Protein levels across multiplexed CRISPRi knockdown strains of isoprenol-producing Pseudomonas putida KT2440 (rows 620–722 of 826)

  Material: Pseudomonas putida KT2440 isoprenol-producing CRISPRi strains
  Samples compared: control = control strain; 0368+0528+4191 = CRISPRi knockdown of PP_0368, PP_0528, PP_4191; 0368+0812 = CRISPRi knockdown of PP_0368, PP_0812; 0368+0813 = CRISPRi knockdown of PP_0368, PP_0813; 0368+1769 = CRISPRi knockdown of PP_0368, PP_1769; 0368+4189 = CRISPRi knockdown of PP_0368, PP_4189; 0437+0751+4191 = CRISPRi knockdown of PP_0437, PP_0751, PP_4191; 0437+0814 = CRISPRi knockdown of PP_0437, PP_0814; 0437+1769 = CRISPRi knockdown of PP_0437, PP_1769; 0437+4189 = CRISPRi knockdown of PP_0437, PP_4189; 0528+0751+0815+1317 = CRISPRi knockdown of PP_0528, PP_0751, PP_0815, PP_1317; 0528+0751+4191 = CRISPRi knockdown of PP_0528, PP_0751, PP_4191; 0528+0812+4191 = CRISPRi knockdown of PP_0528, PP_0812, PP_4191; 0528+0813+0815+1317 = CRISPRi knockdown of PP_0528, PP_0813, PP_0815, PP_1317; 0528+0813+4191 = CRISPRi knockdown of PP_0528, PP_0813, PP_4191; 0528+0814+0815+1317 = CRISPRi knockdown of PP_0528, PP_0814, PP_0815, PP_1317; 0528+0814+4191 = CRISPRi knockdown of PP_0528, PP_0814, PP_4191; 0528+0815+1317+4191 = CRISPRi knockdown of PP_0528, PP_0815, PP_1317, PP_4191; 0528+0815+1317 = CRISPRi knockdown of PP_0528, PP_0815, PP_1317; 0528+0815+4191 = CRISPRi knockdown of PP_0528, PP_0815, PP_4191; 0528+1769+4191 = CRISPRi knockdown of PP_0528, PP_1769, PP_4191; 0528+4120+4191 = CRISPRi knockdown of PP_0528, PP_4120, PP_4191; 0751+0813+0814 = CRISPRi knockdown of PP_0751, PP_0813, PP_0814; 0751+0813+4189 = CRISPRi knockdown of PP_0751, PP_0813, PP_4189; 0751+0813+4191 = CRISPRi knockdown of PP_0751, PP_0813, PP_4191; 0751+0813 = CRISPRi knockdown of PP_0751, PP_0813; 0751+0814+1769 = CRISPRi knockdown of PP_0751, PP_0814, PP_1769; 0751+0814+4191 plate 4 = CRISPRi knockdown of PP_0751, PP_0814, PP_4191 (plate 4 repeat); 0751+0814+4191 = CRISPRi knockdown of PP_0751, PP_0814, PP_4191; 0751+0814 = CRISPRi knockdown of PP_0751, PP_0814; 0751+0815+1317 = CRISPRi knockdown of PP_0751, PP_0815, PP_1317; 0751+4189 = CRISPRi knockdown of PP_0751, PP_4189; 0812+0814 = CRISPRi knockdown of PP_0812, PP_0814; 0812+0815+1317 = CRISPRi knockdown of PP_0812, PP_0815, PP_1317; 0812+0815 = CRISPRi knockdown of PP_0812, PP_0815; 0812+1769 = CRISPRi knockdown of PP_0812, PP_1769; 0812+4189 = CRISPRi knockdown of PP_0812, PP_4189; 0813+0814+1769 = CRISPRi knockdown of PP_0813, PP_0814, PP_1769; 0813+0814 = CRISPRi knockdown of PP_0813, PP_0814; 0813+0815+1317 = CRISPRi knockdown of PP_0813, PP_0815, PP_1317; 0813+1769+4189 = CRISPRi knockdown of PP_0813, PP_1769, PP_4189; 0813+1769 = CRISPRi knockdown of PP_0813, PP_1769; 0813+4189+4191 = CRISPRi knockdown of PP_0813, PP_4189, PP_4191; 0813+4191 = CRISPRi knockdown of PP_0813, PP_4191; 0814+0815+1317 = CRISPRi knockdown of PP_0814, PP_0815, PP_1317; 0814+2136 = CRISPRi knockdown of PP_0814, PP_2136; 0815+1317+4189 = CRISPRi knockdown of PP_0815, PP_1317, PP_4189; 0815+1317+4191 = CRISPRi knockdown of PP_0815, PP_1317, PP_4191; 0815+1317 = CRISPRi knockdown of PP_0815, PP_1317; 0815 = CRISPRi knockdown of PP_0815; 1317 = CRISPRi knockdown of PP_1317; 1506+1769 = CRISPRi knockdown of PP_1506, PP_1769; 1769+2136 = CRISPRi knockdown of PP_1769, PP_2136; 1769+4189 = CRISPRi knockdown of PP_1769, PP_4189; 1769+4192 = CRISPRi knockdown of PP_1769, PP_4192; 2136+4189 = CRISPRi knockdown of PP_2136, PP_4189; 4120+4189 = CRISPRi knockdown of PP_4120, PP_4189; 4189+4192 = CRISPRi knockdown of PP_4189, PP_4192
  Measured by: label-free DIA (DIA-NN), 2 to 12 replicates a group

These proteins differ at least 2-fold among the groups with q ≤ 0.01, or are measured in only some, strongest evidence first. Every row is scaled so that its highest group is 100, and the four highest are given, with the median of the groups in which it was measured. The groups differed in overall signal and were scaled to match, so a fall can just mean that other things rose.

  cysM (Cysteine synthase) [Q88MC0]: 1769+4189 (100), 0751+0814+4191 (97), 4189+4192 (96), 0437+4189 (86), median of 58 (64)
  ppsA (Phosphoenolpyruvate synthase) [Q88L53]: 0437+0814 (100), 0528+1769+4191 (97), 0368+0812 (92), 0368+0813 (88), median of 58 (65)
  PP_3095 (Chaperone-associated ATPase, putative) [Q88IA4]: 0751+0814+4191 (100), 2136+4189 (97), 0528+0751+0815+1317 (95), 0751+0814+4191 plate 4 (94), median of 58 (61)
  rsfS (Ribosomal silencing factor RsfS) [Q88DL6]: 0813+1769+4189 (100), 0751+0813+4189 (99), 0813+0814+1769 (95), 0751+0813+0814 (93), median of 58 (66)
  fadD (Long-chain-fatty-acid-CoA ligase) [Q88EB7]: 1769+2136 (100), 2136+4189 (99), 0813+0814 (81), 0751+0814 (74), median of 58 (56)
  PP_3706 (ATP-grasp fold RimK-type domain-containing protein) [Q88GL5]: 0812+4189 (100), 0813+0814 (91), 0528+0815+1317 (85), 0528+0813+0815+1317 (82), median of 58 (52)
  pdxJ (Pyridoxine 5'-phosphate synthase) [Q88MY2]: 0813+1769+4189 (100), 0813+0814+1769 (99), 0751+0814 (95), 0751+0813+0814 (94), median of 58 (61)
  PP_0482 (Ferroxidase) [Q88QK8]: 0751+0813+0814 (100), 0815 (95), 0528+0812+4191 (90), 0528+0815+4191 (87), median of 58 (63)
  aer-2 (Aerotaxis receptor Aer-2) [Q88L25]: 0815+1317+4191 (100), 0813+0814+1769 (88), 0751+0813+0814 (84), 0368+0813 (82), median of 58 (47)
  PP_3904 (Uncharacterized protein) [Q88G22]: 0813+0814+1769 (100), 0751+0813+0814 (87), 0815+1317 (79), 0751+0813+4189 (77), median of 58 (44)
  hemL (Glutamate-1-semialdehyde 2,1-aminomutase) [Q88DP0]: 0812+0814 (100), 1506+1769 (100), 0751+0814 (97), 1769+4189 (97), median of 58 (79)
  fruB (Phosphotransferase system, fructose-specific EI/HPr/EIIA components) [Q88PQ5]: 1506+1769 (100), 1769+2136 (93), 0815+1317+4191 (91), 1769+4189 (85), median of 58 (66)
  PP_4669 (OmpA family protein) [Q88DZ9]: 0528+1769+4191 (100), 0813+0814+1769 (95), 0815+1317 (92), 0528+0815+1317 (91), median of 47 (40)
  fabD (Malonyl CoA-acyl carrier protein transacylase) [Q88LL7]: 0528+1769+4191 (100), 0368+0813 (86), 1769+2136 (65), 1506+1769 (62), median of 58 (27)
  PP_2105 (DUF883 domain-containing protein) [Q88L30]: 0815 (100), 0815+1317 (97), 0528+0814+0815+1317 (82), 0528+0815+1317 (80), median of 58 (52)
  PP_1397 (Uncharacterized protein) [Q88N19]: 0751+0814 (100), 0813+1769+4189 (96), 0751+0813+0814 (95), 0528+0815+4191 (92), median of 58 (59)
  phhB (Pterin-4-alpha-carbinolamine dehydratase) [Q88EH2]: 0751+0813+0814 (100), 0751+0815+1317 (83), 0437+1769 (82), 1769+4189 (80), median of 36 (35)
  PP_2476 (Alcohol dehydrogenase, zinc-containing) [Q88K17]: 0437+0814 (100), 0812+4189 (99), 0437+1769 (94), 0814+2136 (91), median of 58 (46)
  PP_1635 (DNA-binding response regulator) [Q88MD8]: 0812+0815 (100), 0368+1769 (97), 0751+0813 (94), 0813+1769+4189 (88), median of 58 (53)
  rplP (Large ribosomal subunit protein uL16) [Q88QM8]: 0368+0813 (100), 1769+2136 (97), 0528+0815+1317+4191 (93), 0368+0812 (91), median of 58 (56)
  PP_2320 (L,D-TPase catalytic domain-containing protein) [Q88KH0]: 4189+4192 (100), 0813+4191 (89), 0751+0814+4191 plate 4 (77), 0813+0815+1317 (77), median of 58 (50)
  rpe (Ribulose-phosphate 3-epimerase) [Q88QS3]: 4189+4192 (100), 0751+0813 (89), 0812+4189 (88), 0368+0813 (88), median of 58 (54)
  rpsL (Small ribosomal subunit protein uS12) [Q88QP0]: 0813+1769+4189 (100), 0437+1769 (92), 0751+0813+4189 (85), 1317 (83), median of 58 (63)
  PP_2893 (Translocation and assembly module TamB C-terminal domain-containing protein) [Q88IV6]: 0437+0814 (100), 0812+0815 (100), 0812+1769 (90), 0368+0812 (89), median of 52 (42)
  trpB (Tryptophan synthase beta chain) [Q88RP6]: 0368+0813 (100), 1769+2136 (97), 1506+1769 (91), 0528+1769+4191 (87), median of 58 (58)
  PP_1971 (DUF1285 domain-containing protein) [Q88LG2]: 0813+0814+1769 (100), 0751+0813+0814 (84), 0528+0751+4191 (77), 0528+0815+4191 (76), median of 58 (45)
  cstA (Carbon starvation protein CstA) [Q88E27]: 0528+0813+0815+1317 (100), 0528+0751+4191 (95), 0528+4120+4191 (95), 0368+0528+4191 (93), median of 58 (68)
  nrdB (Ribonucleoside-diphosphate reductase subunit beta) [Q88NN0]: 1769+4189 (100), 0528+0815+1317+4191 (94), 1769+4192 (90), 0751+0813+4189 (85), median of 58 (56)
  ffh (Signal recognition particle protein) [Q88MV7]: 0368+0813 (100), 0815+1317+4191 (96), 0751+0813+0814 (95), 0751+0813+4189 (92), median of 58 (73)
  aapP (General amino acid ABC transporter, ATP-binding protein) [Q88NB2]: 0528+0814+0815+1317 (100), 0815 (99), 0368+4189 (98), 0528+0751+0815+1317 (93), median of 58 (73)
  rplC (Large ribosomal subunit protein uL3) [Q88QN5]: 0813+1769+4189 (100), 0751+0813+4189 (91), 2136+4189 (86), 0751+0813+0814 (79), median of 58 (54)
  PP_5182 (Aminotransferase, class III) [Q88CJ8]: 0751+0815+1317 (100), control (87), 0528+4120+4191 (86), 0815+1317+4191 (86), median of 57 (57)
  PP_2220 (C4-type zinc finger protein, DksA/TraR family) [Q88KS0]: 1506+1769 (100), 0815+1317+4191 (96), 1769+4189 (91), 2136+4189 (88), median of 54 (40)
  PP_3998 (Glutathione S-transferase domain protein) [Q88FT4]: 1769+2136 (100), 1506+1769 (68), 0528+4120+4191 (59), 0751+0814+4191 plate 4 (56), median of 18 (43)
  sbcC (Exonuclease SbcC) [Q88LB1]: 0528+0813+4191 (100), 0368+0528+4191 (97), 4189+4192 (94), 0751+0814+4191 (79), median of 58 (42)
  oprD (Porin D) [Q88NK1]: control (100), 2136+4189 (93), 0814+2136 (91), 0813+1769+4189 (87), median of 58 (66)
  PP_2238 (Peptidase, M24 family protein) [Q88KQ2]: 0368+0813 (100), 0528+4120+4191 (99), 1769+2136 (95), 0368+0812 (89), median of 58 (40)
  ispB (Octylprenyl diphosphate synthase) [Q88Q11]: 0368+0813 (100), 0751+0813 (99), 1769+2136 (96), 0368+0812 (95), median of 58 (54)
  PP_0282 (Amino acid ABC transporter, periplasmic amino acid-binding protein) [Q88R52]: 0812+0815+1317 (100), 0528+0814+0815+1317 (95), 0812+0815 (92), 0815 (90), median of 58 (70)
  atpH (ATP synthase subunit delta) [Q88BX1]: 0814+0815+1317 (100), 0813+4189+4191 (98), 0751+0814 (97), 0812+0815+1317 (97), median of 58 (71)
  PP_1663 (Dehydrogenase) [Q88MB1]: 0437+0751+4191 (100), 0437+4189 (97), 0368+0528+4191 (95), 0751+4189 (92), median of 58 (64)
  PP_1122 (OmpA family protein) [Q88NT2]: 0815+1317 (100), 0815 (96), 0528+0812+4191 (96), 0813+0815+1317 (93), median of 35 (26)
  PP_4981 (UPF0312 protein PP_4981) [Q88D47]: 0813+4189+4191 (100), 0528+0814+0815+1317 (97), 0814+0815+1317 (86), 0813+0814+1769 (82), median of 58 (61)
  PP_3705 (Uncharacterized protein) [Q88GL6]: 0437+0814 (100), 0812+0815+1317 (88), 0814+2136 (87), 0813+4189+4191 (83), median of 57 (35)
  PP_2307 (CHAD domain-containing protein) [Q88KI3]: 0815 (100), 0437+0814 (77), 0528+0751+4191 (66), 0812+0815+1317 (63), median of 58 (36)
  PP_3491 (Enoly-coenzyme A hydratase/isomerase family protein) [Q88H70]: 0813+1769+4189 (100), 0813+0814+1769 (89), 0814+2136 (85), 0751+0813+0814 (85), median of 54 (41)
  PP_0509 (Uncharacterized protein) [Q88QI3]: 0751+0815+1317 (100), 0815 (86), 0813+0815+1317 (75), 0815+1317 (74), median of 43 (33)
  elbB (Enhancing lycopene biosynthesis protein 2) [Q88CG1]: 0751+0813+4189 (100), 0368+0528+4191 (97), 0813+1769+4189 (89), 0751+4189 (79), median of 58 (42)
  PP_1238 (Lipoprotein, putative) [Q88NH1]: 0813+0814+1769 (100), 2136+4189 (95), 0751+0813+0814 (94), 0751+0814+1769 (94), median of 58 (67)
  PP_5154 (Oxidoreductase, FAD-binding, putative) [Q88CM6]: 0751+0814+4191 plate 4 (100), 0528+0751+4191 (98), 0528+0813+4191 (90), 0812+0815 (90), median of 58 (64)
  PP_0002 (Uncharacterized protein PP_0002) [P0A149]: 0368+0528+4191 (100), 2136+4189 (99), 0813+0815+1317 (94), 0751+0814+1769 (90), median of 58 (51)
  glk (Glucokinase) [Q88P42]: 0528+1769+4191 (100), 1506+1769 (98), 0815+1317 (90), 0528+0815+1317 (90), median of 58 (53)
  mscL (Large-conductance mechanosensitive channel) [Q88E23]: 0528+0751+4191 (100), 0528+0813+0815+1317 (87), 0528+0815+4191 (85), 0528+0812+4191 (83), median of 58 (52)
  aer-1 (Aerotaxis receptor Aer-1) [Q88KN3]: 4120+4189 (100), 0437+1769 (93), 0528+0813+4191 (83), 0528+0815+4191 (75), median of 58 (44)
  PP_1686 (Glutathione peroxidase) [Q88M88]: 0815+1317 (100), 0815 (90), 0813+0815+1317 (88), 0528+0813+4191 (84), median of 50 (44)
  PP_0173 (Transcriptional factor-related protein) [Q88RF7]: 0815 (100), 0815+1317 (85), 0751+0813+4189 (64), 2136+4189 (64), median of 56 (34)
  metN1 (Methionine import ATP-binding protein MetN 1) [Q88RL5]: 0528+0813+4191 (100), 0751+0814+1769 (97), 2136+4189 (94), 0751+0813+4191 (92), median of 58 (59)
  PP_4588 (Nitroreductase family protein) [Q88E78]: 0751+0813+4189 (100), 0813+0814+1769 (91), 1317 (87), 0528+0814+0815+1317 (84), median of 58 (56)
  glpE (Thiosulfate sulfurtransferase GlpE) [Q88QT9]: 0528+0812+4191 (100), 0528+0814+4191 (98), 1769+4189 (96), 0528+0813+0815+1317 (93), median of 58 (67)
  PP_4013 (MutT/nudix family protein) [Q88FS0]: 4189+4192 (100), 0528+0812+4191 (93), 0528+0814+4191 (93), 0813+4191 (91), median of 58 (53)
  PP_1236 (Glycine cleavage system transcriptional repressor, putative) [Q88NH3]: 4120+4189 (100), 2136+4189 (87), 0813+0815+1317 (77), control (76), median of 58 (59)
  PP_1322 (Lipoprotein, putative) [Q88N90]: 2136+4189 (100), 0368+0528+4191 (85), 0813+0815+1317 (84), 0813+4189+4191 (83), median of 58 (57)
  mcpG (Methyl-accepting chemotaxis protein McpG) [Q88N45]: 0814+2136 (100), 0751+0814 (87), 0751+0813+4189 (86), 0751+4189 (83), median of 58 (55)
  estB (Carboxylesterase) [Q88NB6]: 0528+1769+4191 (100), 0814+0815+1317 (92), 0813+4189+4191 (87), 0813+0815+1317 (78), median of 58 (36)
  PP_0116 (Lipoprotein, putative) [Q88RL3]: 0815+1317+4191 (100), 0813+0814+1769 (97), 0528+0751+4191 (93), 0815 (92), median of 58 (45)
  PP_0166 (HlyD family secretion protein) [Q88RG4]: 0528+0813+4191 (100), 0528+0812+4191 (95), 0815 (90), 0751+0813+4191 (82), median of 58 (58)
  cmaX (CmaX protein) [Q88L50]: 0528+0751+4191 (100), 0813+0814+1769 (91), 0815 (89), 0815+1317 (88), median of 58 (50)
  PP_1910 (Large ribosomal RNA subunit accumulation protein YceD) [Q88LM0]: 0751+0813+4189 (100), 0368+0813 (95), 0368+0812 (87), 1769+2136 (83), median of 58 (66)
  ttg2E (Toluene-tolerance protein) [Q88P90]: 0528+0814+4191 (100), 0437+0751+4191 (95), 0528+0812+4191 (82), 0751+0814+4191 (77), median of 45 (39)
  gad (Guanine aminohydrolase) [Q88F18]: 0368+0812 (100), 0528+0751+0815+1317 (87), 0528+4120+4191 (86), 0528+0815+1317 (80), median of 58 (54)
  PP_0864 (Ornithine decarboxylase, putative) [Q88PI6]: 4189+4192 (100), 0437+4189 (94), 0751+4189 (84), 1769+4189 (80), median of 58 (53)
  PP_5378 (Cytochrome c family protein) [Q88C05]: 0814+2136 (100), 0751+4189 (78), 0751+0813+4189 (76), 0813+4189+4191 (75), median of 55 (42)
  PP_5388 (Probable exported copper efflux protein) [Q88BZ5]: 0528+0751+4191 (100), 0528+0813+4191 (87), 0813+0814+1769 (85), 0528+0813+0815+1317 (85), median of 51 (43)
  PP_0973 (Nucleoid-associated protein PP_0973) [Q88P80]: 0813+1769+4189 (100), 0751+0814 (98), 0528+0812+4191 (95), 0437+0751+4191 (94), median of 58 (72)
  fabA (3-hydroxydecanoyl-[acyl-carrier-protein] dehydratase) [Q88FC4]: 0751+0813+4189 (100), 0751+0813+0814 (98), 0813+0814+1769 (96), 0815+1317+4191 (79), median of 58 (51)
  PP_2132 (Universal stress protein) [Q88L05]: 0813+4189+4191 (100), 0814+0815+1317 (91), 0813+0814 (91), 0813+0815+1317 (89), median of 58 (59)
  PP_4483 (Basic amino acid ABC transporter, ATP-binding protein) [Q88EI0]: 0813+1769+4189 (100), 0751+0814 (94), 1317 (89), 1769+4189 (84), median of 58 (55)
  prfA (Peptide chain release factor 1) [Q88PW5]: 0751+0813+4189 (100), 0751+0814+1769 (98), 0528+0751+4191 (98), 2136+4189 (97), median of 58 (54)
  PP_1087 (Outer membrane protein, OmpA family) [Q88NW6]: 0528+0751+0815+1317 (100), 0814+0815+1317 (95), 0751+0814 (86), 0528+0814+0815+1317 (84), median of 58 (53)
  PP_4017 (JmjC domain-containing protein) [Q88FR6]: 0812+4189 (100), 0368+0813 (90), 0812+0815 (87), 1769+2136 (76), median of 19 (61)
  murF (UDP-N-acetylmuramoyl-tripeptide--D-alanyl-D-alanine ligase) [Q88N80]: 0815 (100), 0815+1317 (84), 0368+0812 (79), 0368+0813 (76), median of 58 (49)
  fruR (Fructose transport system repressor FruR) [Q88PQ6]: 0813+1769+4189 (100), 0751+0813+0814 (99), 0751+0814 (98), 0751+0815+1317 (79), median of 58 (48)
  hemF (Oxygen-dependent coproporphyrinogen-III oxidase) [Q88RQ6]: 0814+2136 (100), 0368+0528+4191 (97), 2136+4189 (97), 0751+0814+4191 plate 4 (97), median of 58 (64)
  PP_4802 (UPF0250 protein PP_4802) [Q88DM3]: 0368+1769 (100), 0528+0815+1317+4191 (91), 0751+0813 (89), 0437+1769 (82), median of 58 (58)
  apeB (Probable M18 family aminopeptidase 2) [Q88M44]: 4189+4192 (100), 0815+1317 (99), 0368+0812 (96), 0813+4191 (90), median of 58 (58)
  eda (2-dehydro-3-deoxyphosphogluconate aldolase/4-hydroxy-2-oxoglutarate aldolase) [Q88P29]: 1506+1769 (100), 0528+1769+4191 (93), 0528+0751+0815+1317 (92), 0815 (92), median of 58 (74)
  PP_5395 (N(4)-bis(aminopropyl)spermidine synthase C-terminal domain-containing protein) [Q88BY9]: 0528+0751+4191 (100), 0528+1769+4191 (97), 0815 (90), 0815+1317 (88), median of 58 (61)
  PP_4201 (Electron transfer flavoprotein, alpha subunit) [Q88F97]: 1769+2136 (100), 0814+2136 (89), 0368+0812 (89), 2136+4189 (82), median of 58 (57)
  PP_0657 (Amino acid ABC transporter, periplasmic amino acid-binding protein, putative) [Q88Q41]: 0815+1317 (100), 0368+4189 (74), 0814+2136 (70), 0528+0813+0815+1317 (70), median of 58 (38)
  PP_1658 (Nucleoprotein/polynucleotide-associated enzyme) [Q88MB6]: 1769+4192 (100), 2136+4189 (95), 0814+2136 (94), 0751+0813+4191 (90), median of 58 (52)
  tufA (Elongation factor Tu-A) [Q88QP8]: 0751+0813+4189 (100), 0813+0814+1769 (84), 2136+4189 (80), 0813+0814 (77), median of 58 (59)
  PP_4528 (Transcriptional regulator) [Q88ED7]: 0437+0751+4191 (100), 0815+1317+4191 (93), 0368+0528+4191 (90), 0528+0751+4191 (89), median of 38 (55)
  PP_1993 (Motility protein fimV) [Q88LE1]: 0815 (100), 0437+0814 (96), 0812+0815 (93), 0528+0751+4191 (90), median of 58 (73)
  rlmB (23S rRNA (guanosine-2'-O-)-methyltransferase RlmB) [Q88DE7]: 2136+4189 (100), 0368+0528+4191 (94), 0751+0813+4191 (92), 0751+4189 (90), median of 58 (56)
  relA (GTP pyrophosphokinase) [Q88MB8]: 0528+0813+0815+1317 (100), 0528+0815+1317+4191 (99), 0528+0751+0815+1317 (98), 0528+0814+0815+1317 (97), median of 58 (77)
  PP_2164 (PilZ domain-containing protein) [Q88KX5]: 0815+1317+4189 (100), 0528+0814+4191 (80), 0437+1769 (79), 0815 (77), median of 49 (61)
  mfd (Transcription-repair-coupling factor) [Q88KZ1]: 1506+1769 (100), 0368+0812 (99), 0368+4189 (96), 0368+0813 (94), median of 58 (58)
  dacB (D-alanyl-D-alanine carboxypeptidase) [Q88L37]: 0528+0751+4191 (100), 0528+0814+4191 (93), 0813+1769 (90), 0528+0813+4191 (87), median of 58 (65)
  thiE (Thiamine-phosphate synthase) [Q88DP1]: 0528+0814+0815+1317 (100), 0368+0812 (95), 0528+0815+1317 (93), 0814+0815+1317 (93), median of 56 (60)
  folD2 (Bifunctional protein FolD 2) [Q88KM5]: 0751+0813+4189 (100), 2136+4189 (96), 0751+0814+1769 (92), 0368+0528+4191 (88), median of 58 (55)
  PP_1358 (Heme iron utilization protein) [Q88N58]: 0815+1317 (100), 0751+0814+4191 (93), 0751+0814+4191 plate 4 (80), 0812+0815+1317 (79), median of 58 (62)
  PP_2685 (Peptidase) [Q88JG4]: 2136+4189 (100), 0528+4120+4191 (92), 0751+0815+1317 (85), 0528+0815+4191 (82), median of 58 (65)
  dapD (2,3,4,5-tetrahydropyridine-2,6-dicarboxylate N-succinyltransferase) [Q88MP1]: 0751+0813+4189 (100), 0813+0814+1769 (98), 0751+0814 (88), 0812+0814 (85), median of 58 (67)